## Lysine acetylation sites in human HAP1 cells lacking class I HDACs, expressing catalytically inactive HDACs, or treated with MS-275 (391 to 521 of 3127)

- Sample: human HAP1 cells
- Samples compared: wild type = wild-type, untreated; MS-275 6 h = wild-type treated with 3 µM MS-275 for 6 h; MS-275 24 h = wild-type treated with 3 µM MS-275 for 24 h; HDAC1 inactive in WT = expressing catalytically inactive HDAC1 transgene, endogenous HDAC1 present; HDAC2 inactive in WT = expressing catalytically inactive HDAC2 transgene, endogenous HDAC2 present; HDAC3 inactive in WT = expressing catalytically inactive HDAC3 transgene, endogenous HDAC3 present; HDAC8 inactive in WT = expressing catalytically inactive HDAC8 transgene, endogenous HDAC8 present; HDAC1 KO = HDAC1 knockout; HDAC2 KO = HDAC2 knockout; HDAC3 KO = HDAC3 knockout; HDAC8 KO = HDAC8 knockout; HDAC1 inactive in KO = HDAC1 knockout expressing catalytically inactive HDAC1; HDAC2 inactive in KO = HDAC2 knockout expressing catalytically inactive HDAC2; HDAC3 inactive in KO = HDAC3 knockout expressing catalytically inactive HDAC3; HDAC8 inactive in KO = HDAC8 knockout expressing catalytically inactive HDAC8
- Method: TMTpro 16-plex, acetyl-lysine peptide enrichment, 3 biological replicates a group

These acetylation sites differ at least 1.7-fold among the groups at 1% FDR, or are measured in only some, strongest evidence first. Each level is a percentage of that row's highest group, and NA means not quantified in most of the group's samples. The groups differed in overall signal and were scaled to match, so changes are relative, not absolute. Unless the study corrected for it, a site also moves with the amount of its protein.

gene,residue,accession,protein,wild type,MS-275 6 h,MS-275 24 h,HDAC1 inactive in WT,HDAC2 inactive in WT,HDAC3 inactive in WT,HDAC8 inactive in WT,HDAC1 KO,HDAC2 KO,HDAC3 KO,HDAC8 KO,HDAC1 inactive in KO,HDAC2 inactive in KO,HDAC3 inactive in KO,HDAC8 inactive in KO
ZMYM2,K1275,Q9UBW7,Zinc finger MYM-type protein 2,39,42,60,59,57,60,35,32,29,89,30,69,61,100,50
INTS9,K566,Q9NV88,Integrator complex subunit 9,35,63,100,51,46,45,31,27,30,33,27,40,58,43,35
VIM,K188,P08670,Vimentin,52,59,55,48,42,52,51,70,55,93,74,46,46,100,59
SGTA,K183,O43765,Small glutamine-rich tetratricopeptide repeat-containing protein alpha,53,59,100,58,57,55,49,48,49,46,46,51,55,48,46
USP27X,K318,A6NNY8,Ubiquitin carboxyl-terminal hydrolase 27,45,63,100,63,55,66,37,34,34,55,29,54,53,59,42
RRBP1,K528,Q9P2E9,Ribosome-binding protein 1,61,49,65,40,43,60,37,47,35,96,45,36,50,100,59
CMBL,K193,Q96DG6,Carboxymethylenebutenolidase homolog,100,93,85,99,91,52,81,68,100,40,66,77,71,43,52
GSTA4,K138,O15217,Glutathione S-transferase A4,65,69,73,80,84,44,100,75,80,29,73,97,90,32,66
PDLIM1,K241,O00151,PDZ and LIM domain protein 1,95,92,95,100,99,60,73,66,84,47,69,93,98,50,62
PRDX6,K215,P30041,Peroxiredoxin-6,48,40,47,45,40,56,36,32,29,66,46,40,48,100,43
TRIM24,K891,O15164,Transcription intermediary factor 1-alpha,55,44,27,48,45,67,44,50,41,100,51,56,68,97,59
NPM1,K32,P06748,Nucleophosmin,51,53,56,49,48,66,51,53,58,100,52,47,50,97,54
KBTBD8,K178,Q8NFY9,Kelch repeat and BTB domain-containing protein 8,60,49,73,43,56,51,47,50,30,92,68,45,57,100,66
RPS25,K20,P62851,Small ribosomal subunit protein eS25,51,53,49,56,46,57,47,48,45,45,47,100,47,49,86
FDFT1,K358,P37268,Squalene synthase,64,60,58,46,48,59,50,59,54,100,61,50,41,89,63
NPM1,K73,P06748,Nucleophosmin,43,57,47,42,42,60,49,53,56,100,51,45,52,94,52
CARMIL1,K1184,Q5VZK9,F-actin-uncapping protein LRRC16A,83,79,84,82,70,100,57,43,41,35,44,49,64,41,51
GNL3,K135,Q9BVP2,Guanine nucleotide-binding protein-like 3,50,47,49,41,50,66,52,56,47,100,54,55,51,100,66
MN1,K1178,Q10571,Transcriptional activator MN1,43,44,37,48,43,65,38,48,36,100,63,43,54,96,77
KBTBD8,K316,Q8NFY9,Kelch repeat and BTB domain-containing protein 8,56,54,69,51,64,54,50,63,46,100,82,54,59,89,72
CTTN,K235,Q14247,Src substrate cortactin,67,61,48,46,47,70,57,52,40,96,52,44,53,100,61
HMGB1,K90,P09429,High mobility group protein B1,65,73,68,84,73,64,58,65,82,46,62,100,67,41,65
STMN1,K70,P16949,Stathmin,80,85,80,97,81,54,81,72,100,45,67,72,71,43,64
HADH,K206,Q16836,"Hydroxyacyl-coenzyme A dehydrogenase, mitochondrial",70,74,70,79,73,42,72,58,90,33,60,100,53,34,52
RB1,K720,P06400,Retinoblastoma-associated protein,73,73,74,87,100,66,84,79,100,45,78,85,98,45,68
SNCA,K32,P37840,Alpha-synuclein,55,47,50,58,60,47,100,39,40,30,30,46,48,39,47
HMGCS1,K498,Q01581,"Hydroxymethylglutaryl-CoA synthase, cytoplasmic",56,66,100,43,41,61,37,37,24,54,32,32,39,50,44
NSDHL,K38,Q15738,"Sterol-4-alpha-carboxylate 3-dehydrogenase, decarboxylating",54,59,50,49,51,47,61,98,100,45,100,90,55,45,96
SMAP1,K192,Q8IYB5,Stromal membrane-associated protein 1,100,81,84,80,74,92,67,64,44,31,63,60,95,34,61
ST13,K59,P50502,Hsc70-interacting protein,50,53,46,57,42,62,53,53,56,46,53,100,42,42,79
PBK,K161,Q96KB5,Lymphokine-activated killer T-cell-originated protein kinase,88,92,84,92,100,60,77,73,86,43,72,76,84,44,67
PGK1,K275,P00558,Phosphoglycerate kinase 1,94,95,100,81,75,54,84,71,89,60,71,70,39,48,60
NCL,K109,P19338,Nucleolin,39,52,100,51,46,62,35,31,30,54,31,49,66,62,39
CEBPZ,K314,Q03701,CCAAT/enhancer-binding protein zeta,54,59,55,42,46,69,62,61,57,100,62,45,47,94,58
TLE3,K225,Q04726,Transducin-like enhancer protein 3,50,66,100,65,53,74,41,34,29,62,38,48,55,74,50
HSPA4L,K68,O95757,Heat shock 70 kDa protein 4L,76,73,100,75,82,52,65,64,74,29,61,71,62,34,63
FLNA,K700,P21333,Filamin-A,56,52,60,51,45,48,51,96,90,58,100,83,57,55,86
RBBP6,K1207,Q7Z6E9,E3 ubiquitin-protein ligase RBBP6,37,53,100,50,44,43,31,34,37,58,29,57,66,58,45
RANBP2,K1851,P49792,E3 SUMO-protein ligase RanBP2,56,58,52,42,41,73,43,56,49,94,47,41,51,100,62
CISD1,K79,Q9NZ45,CDGSH iron-sulfur domain-containing protein 1,72,75,75,81,83,57,89,76,94,43,68,100,70,46,66
ASNS,K83,P08243,Asparagine synthetase [glutamine-hydrolyzing],69,74,82,53,50,100,52,56,46,89,49,39,46,68,49
EEF1A2,K318,Q05639,Elongation factor 1-alpha 2,82,68,100,87,65,99,47,49,31,95,43,57,76,100,42
RPL22L1,K101,Q6P5R6,Ribosomal protein eL22-like,77,77,96,89,96,64,77,95,79,43,86,100,62,42,67
BAZ2A,K799,Q9UIF9,Bromodomain adjacent to zinc finger domain protein 2A,63,56,55,53,52,79,58,57,46,87,57,56,56,100,64
THYN1,K142,Q9P016,Thymocyte nuclear protein 1,46,57,100,64,54,42,47,57,63,55,53,69,71,54,44
NUCKS1,K35,Q9H1E3,Nuclear ubiquitous casein and cyclin-dependent kinase substrate 1,46,70,100,62,54,51,32,28,27,43,29,45,73,47,38
ZNF503,K209,Q96F45,Zinc finger protein 503,58,58,78,100,81,43,49,30,45,25,37,68,97,32,43
FIGN,K377,Q5HY92,Fidgetin,47,38,36,48,44,66,40,47,30,90,73,38,49,100,80
ABCF1,K203,Q8NE71,ATP-binding cassette sub-family F member 1,41,41,43,59,42,61,44,44,40,51,41,100,50,44,84
BCAP31,K199,P51572,B-cell receptor-associated protein 31,45,46,46,47,47,38,50,82,100,58,80,69,59,49,75
ARHGAP21,K16,Q5T5U3,Rho GTPase-activating protein 21,60,64,50,49,46,83,59,62,55,100,80,58,52,97,64
SEC16A,K2096,O15027,Protein transport protein Sec16A,71,64,58,48,39,100,40,47,31,97,46,27,56,94,68
RPS27L,K16,Q71UM5,Ribosomal protein eS27-like,80,73,81,79,79,63,92,87,100,42,75,86,61,38,51
CTNND1,K142,O60716,Catenin delta-1,46,44,27,25,23,60,25,34,20,100,35,22,39,64,43
RSL1D1,K254,O76021,Ribosomal L1 domain-containing protein 1,46,51,41,34,43,59,45,65,59,100,57,42,36,86,53
CSRP2,K112,Q16527,Cysteine and glycine-rich protein 2,47,50,76,70,58,50,46,61,46,88,56,64,81,100,73
MRPS30,K236,Q9NP92,Large ribosomal subunit protein mL65,44,45,41,31,55,42,55,66,56,45,69,100,52,50,65
YWHAQ,K74,P27348,14-3-3 protein theta,87,74,82,100,85,56,81,66,81,49,64,74,74,45,70
FLNA,K2607,P21333,Filamin-A,45,41,53,45,39,100,58,57,55,52,62,88,66,60,60
RANBP2,K1370,P49792,E3 SUMO-protein ligase RanBP2,54,50,46,41,41,69,43,52,42,100,46,40,57,92,55
FLNA,K975,P21333,Filamin-A,53,53,57,51,45,50,52,100,86,53,97,80,56,52,80
ZNF292,K2549,O60281,Zinc finger protein 292,43,48,37,54,46,63,34,33,36,86,28,50,50,100,43
CIC,K2238,Q96RK0,Protein capicua homolog,41,78,100,50,46,54,37,30,29,44,27,48,67,63,39
VAMP7,K83,P51809,Vesicle-associated membrane protein 7,43,44,49,42,48,41,52,81,100,48,82,84,48,41,73
MT1E,K56,P04732,Metallothionein-1E,90,83,100,62,62,76,76,66,63,38,66,51,53,34,56
ARID1A,K1804,O14497,AT-rich interactive domain-containing protein 1A,53,50,39,45,50,74,50,50,43,100,53,41,52,90,54
ITGA4,K189,P13612,Integrin alpha-4,71,74,77,82,81,70,77,66,76,42,55,86,100,45,68
CHD7,K2186,Q9P2D1,Chromodomain-helicase-DNA-binding protein 7,49,37,41,51,45,76,43,33,30,98,38,51,59,100,49
BCAP31,K149,P51572,B-cell receptor-associated protein 31,44,46,41,41,39,39,53,100,93,52,80,82,53,48,76
KRT8,K185,P05787,"Keratin, type II cytoskeletal 8",56,50,55,61,53,71,42,48,34,96,67,58,48,100,70
H1-2,K191,P16403,Histone H1.2,38,41,100,53,40,36,22,17,17,20,22,34,38,22,27
MACROD1,K206,Q9BQ69,ADP-ribose glycohydrolase MACROD1,49,59,61,92,76,44,63,50,70,38,47,93,100,33,41
RRBP1,K230,Q9P2E9,Ribosome-binding protein 1,60,51,65,43,48,62,46,58,41,100,50,40,54,98,64
RREB1,K948,Q92766,Ras-responsive element-binding protein 1,45,44,39,54,47,87,34,32,28,91,33,52,62,100,51
FLNA,K58,P21333,Filamin-A,55,53,59,54,50,55,60,91,78,65,100,90,62,60,89
MPP1,K91,Q00013,55 kDa erythrocyte membrane protein,55,55,64,58,58,48,45,73,87,37,62,100,61,41,65
ARCN1,K224,P48444,Coatomer subunit delta,53,59,74,44,43,57,39,44,33,66,41,36,44,66,100
HSPA4L,K436,O95757,Heat shock 70 kDa protein 4L,85,81,100,85,79,61,75,72,85,40,74,81,69,45,75
ITGA2,K261,P17301,Integrin alpha-2,61,67,100,74,71,50,71,67,69,34,76,90,90,42,68
CALD1,K197,Q05682,Caldesmon,50,58,55,50,42,85,50,56,50,39,42,100,53,44,90
POU5F1,K151,Q01860,"POU domain, class 5, transcription factor 1",55,62,100,68,66,45,52,54,66,57,43,75,69,49,51
GPC4,K147,O75487,Glypican-4,74,85,77,48,44,86,53,100,68,94,61,78,32,60,68
FLNA,K2513,P21333,Filamin-A,56,55,60,51,48,56,59,100,87,58,92,79,60,54,80
VIM,K168,P08670,Vimentin,55,59,67,49,43,48,51,70,53,91,77,45,46,100,61
RPL22L1,K70,Q6P5R6,Ribosomal protein eL22-like,81,78,94,86,100,68,83,98,82,43,86,90,61,43,71
FKBP10,K78,Q96AY3,Peptidyl-prolyl cis-trans isomerase FKBP10,55,57,56,64,64,50,53,69,73,40,66,100,63,44,71
AGL,K755,P35573,Glycogen debranching enzyme,82,81,77,82,76,62,100,66,73,49,77,83,77,50,65
PRRC2C,K2097,Q9Y520,Protein PRRC2C,65,62,64,43,38,70,38,41,29,100,35,32,51,95,57
ANLN,K331,Q9NQW6,Anillin,47,49,67,48,49,62,43,44,33,81,35,44,57,100,54
NDUFA12,K107,Q9UI09,NADH dehydrogenase [ubiquinone] 1 alpha subcomplex subunit 12,51,50,51,46,78,45,82,89,100,54,78,90,62,44,68
CAST,K146,P20810,Calpastatin,55,53,49,68,60,51,48,47,59,39,48,100,54,41,63
CALR,K374,P27797,Calreticulin,43,50,48,54,42,57,47,51,59,44,48,100,53,41,77
RIF1,K1300,Q5UIP0,Telomere-associated protein RIF1,44,77,100,57,49,77,35,41,29,65,34,52,80,77,46
TJP2,K1113,Q9UDY2,Tight junction protein 2,59,57,61,55,53,73,47,53,42,87,56,48,64,100,57
PPHLN1,K235,Q8NEY8,Periphilin-1,43,52,43,36,32,74,35,61,55,87,37,44,58,100,68
AFF4,K627,Q9UHB7,AF4/FMR2 family member 4,40,49,100,59,54,31,46,35,32,24,29,55,70,37,39
BRD4,K585,O60885,Bromodomain-containing protein 4,37,65,100,60,45,56,30,37,33,66,35,52,67,75,41
NCL,K102,P19338,Nucleolin,42,60,100,55,49,63,35,39,34,57,31,54,69,68,43
ANLN,K644,Q9NQW6,Anillin,40,32,49,42,45,61,41,39,34,84,37,41,47,100,48
ZNF281,K315,Q9Y2X9,Zinc finger protein 281,45,42,47,54,51,58,49,45,45,61,47,100,67,65,73
CEBPZ,K206,Q03701,CCAAT/enhancer-binding protein zeta,61,64,63,48,52,74,69,64,59,100,66,52,52,100,63
NQO1,K59,P15559,NAD(P)H dehydrogenase [quinone] 1,71,57,59,100,65,99,38,63,35,63,59,63,50,76,38
ACAT1,K181,P24752,"Acetyl-CoA acetyltransferase, mitochondrial",77,88,84,100,75,65,87,70,83,44,74,85,70,49,39
CDC6,K193,Q99741,Cell division control protein 6 homolog,56,60,78,54,57,76,52,61,37,93,62,51,51,100,68
FHL3,K235,Q13643,Four and a half LIM domains protein 3,57,49,51,54,52,70,48,38,43,84,45,44,59,100,55
CBR1,K148,P16152,Carbonyl reductase [NADPH] 1,91,88,95,98,100,59,89,71,84,46,72,87,79,48,61
SNCA,K43,P37840,Alpha-synuclein,52,52,51,60,58,52,100,44,41,38,34,45,48,43,45
PYGB,K370,P11216,"Glycogen phosphorylase, brain form",81,76,84,52,49,52,100,59,57,51,64,48,45,51,45
PDCD11,K515,Q14690,Protein RRP5 homolog,52,49,53,47,55,76,54,60,50,100,62,55,54,100,66
HNRNPC,K157,P07910,Heterogeneous nuclear ribonucleoproteins C1/C2,38,62,100,44,44,53,38,40,52,55,28,45,62,56,47
GDAP1,K195,Q8TB36,Ganglioside-induced differentiation-associated protein 1,72,72,92,80,78,65,68,71,92,45,63,78,100,52,68
CAT,K38,P04040,Catalase,89,76,72,92,100,90,83,76,83,39,71,75,86,53,86
TOP2A,K1484,P11388,DNA topoisomerase 2-alpha,42,66,100,61,48,56,34,37,31,49,31,47,75,59,47
RRP9,K25,O43818,U3 small nucleolar RNA-interacting protein 2,40,55,100,52,40,55,30,31,30,47,30,43,60,57,45
ATF7IP,K946,Q6VMQ6,Activating transcription factor 7-interacting protein 1,47,69,100,60,55,52,40,39,32,48,35,47,71,64,48
PDCD4,K115,Q53EL6,Programmed cell death protein 4,47,57,100,60,29,42,49,21,14,23,23,40,56,22,35
TP73,K150,O15350,Tumor protein p73,66,57,50,88,97,71,100,74,86,52,69,92,88,61,66
CALD1,K618,Q05682,Caldesmon,69,64,63,44,39,100,52,82,53,53,61,45,55,57,71
H2AX,K134,P16104,Histone H2AX,47,52,100,72,62,90,41,37,34,66,36,61,89,72,82
CORO1C,K418,Q9ULV4,Coronin-1C,57,56,60,54,52,70,66,52,50,90,59,61,58,100,60
QARS1,K421,P47897,Glutamine--tRNA ligase,64,81,98,61,95,61,68,67,57,44,55,62,100,42,53
SARS1,K492,P49591,"Serine--tRNA ligase, cytoplasmic",73,71,78,58,63,100,60,57,51,71,58,44,57,69,63
ALDH4A1,K93,P30038,"Delta-1-pyrroline-5-carboxylate dehydrogenase, mitochondrial",69,65,67,91,83,51,82,61,73,47,68,94,100,50,55
ZNF260,K189,Q3ZCT1,Zinc finger protein 260,41,46,76,72,67,54,35,28,30,53,29,60,100,56,38
UBE2E1,K43,P51965,Ubiquitin-conjugating enzyme E2 E1,64,83,100,75,61,70,43,44,36,66,37,54,74,69,51
CEBPZ,K695,Q03701,CCAAT/enhancer-binding protein zeta,46,46,59,44,37,70,45,46,44,75,45,45,48,100,59
NCL,K16,P19338,Nucleolin,44,62,100,52,48,66,38,41,36,71,36,50,70,80,48
ANLN,K237,Q9NQW6,Anillin,45,50,78,51,51,67,51,57,42,95,58,56,62,100,64
HJURP,K626,Q8NCD3,Holliday junction recognition protein,54,48,44,51,58,56,51,49,41,75,45,49,64,100,52
NUCKS1,K196,Q9H1E3,Nuclear ubiquitous casein and cyclin-dependent kinase substrate 1,47,69,100,61,51,50,35,28,32,42,30,48,67,49,41
BLVRA,K269,P53004,Biliverdin reductase A,68,52,74,95,95,52,100,46,68,33,49,89,93,38,57